**Human immortalized skeletal muscle cells: proliferating myoblasts versus differentiated cultures with or without USP18 knockdown**

Immortalized human skeletal muscle cells of the 7304.1 line were grown as myoblasts in growth-factor-rich proliferation medium or switched to serum-free medium to induce fusion into myotubes. Some cultures were depleted of USP18 by siRNA before differentiation. USP18 is an interferon-induced deubiquitinating enzyme that removes the ubiquitin-like modifier ISG15 from proteins and dampens type I interferon signalling; in these muscle cells it was reported to influence differentiation independently of ISG15. The differentiated cultures are mixed, with fewer than half of the cells fused into myotubes.

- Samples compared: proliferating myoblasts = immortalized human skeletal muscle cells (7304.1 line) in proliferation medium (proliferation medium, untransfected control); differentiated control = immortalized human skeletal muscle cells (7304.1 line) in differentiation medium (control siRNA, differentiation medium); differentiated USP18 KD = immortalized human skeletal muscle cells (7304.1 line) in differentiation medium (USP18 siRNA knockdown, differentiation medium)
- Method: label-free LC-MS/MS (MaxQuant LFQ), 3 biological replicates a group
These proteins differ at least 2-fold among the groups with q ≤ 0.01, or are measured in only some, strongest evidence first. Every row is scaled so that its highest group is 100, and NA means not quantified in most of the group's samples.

| gene | proliferating myoblasts | differentiated control | differentiated USP18 KD |
| --- | --- | --- | --- |
| MYH3 | 1 | 45 | 100 |
| ENO3 | 6 | 40 | 100 |
| CKB | 5 | 28 | 100 |
| PBXIP1 | 10 | 88 | 100 |
| TNNT2 | 11 | 83 | 100 |
| KPNA2 | 100 | 19 | 18 |
| SERPINE1 | 100 | 12 | NA |
| MYL4 | 20 | 67 | 100 |
| SYNPO2L | 10 | 55 | 100 |
| TNNI1 | 21 | 92 | 100 |
| TTN | NA | 26 | 100 |
| SIRT2 | 22 | 69 | 100 |
| MYBPH | 21 | 85 | 100 |
| BIN1 | 33 | 75 | 100 |
| CORO7 | 35 | 71 | 100 |
| CYB5R1 | 29 | 60 | 100 |
| THBS1 | 100 | 45 | 39 |
| PTGFRN | 30 | 100 | 64 |
| KLHL41 | 46 | 84 | 100 |
| RPL9 | 100 | 34 | 82 |
| LRRFIP1 | 100 | 58 | 38 |
| ATP5F1A | 49 | 86 | 100 |
| DYSF | 33 | 48 | 100 |
| GLUL | 35 | 100 | 50 |
| COL5A1 | 100 | 44 | 53 |
| EFHD2 | 50 | 87 | 100 |
| COL1A1 | 100 | 48 | 52 |
| MCM4 | 100 | 48 | 35 |
| TGFB1I1 | 100 | 45 | 42 |
| RPS5 | 100 | 48 | 57 |
| SORT1 | 100 | 73 | 42 |
| AKAP12 | 100 | 53 | 44 |
| FBN1 | 100 | 56 | 44 |
| RRM1 | 100 | 64 | 50 |
| CALM3/CALM2/CALM1 | 46 | 100 | 98 |
| SMCHD1 | 100 | 92 | 44 |
| SLC25A11 | 44 | 72 | 100 |
| ATP5PO | 50 | 92 | 100 |
| CHD4 | 100 | 79 | 43 |
| DUT | 100 | 43 | NA |
| U2AF2 | 100 | 40 | 51 |
| PGM2L1 | 49 | 86 | 100 |
| RPL14 | 100 | 49 | 62 |
| ITGA6 | 49 | 82 | 100 |
| SACS | 46 | 92 | 100 |
| CEP170 | 45 | 92 | 100 |
| PALM2AKAP2 | 100 | 58 | 49 |
| YAP1 | 100 | 50 | NA |

Sarcomeric and muscle proteins such as embryonic myosin MYH3, cardiac troponin T, slow troponin I, MYL4, MYBPH, KLHL41 and beta-enolase are lowest in myoblasts and highest in the USP18-knockdown cultures. Titin was not detected in myoblasts. The replication factor MCM4, importin KPNA2 and the matrix and adhesion proteins COL1A1, COL5A1, THBS1 and SERPINE1 peak in proliferating myoblasts; bear in mind that the two media also differ in serum, growth factors and dexamethasone.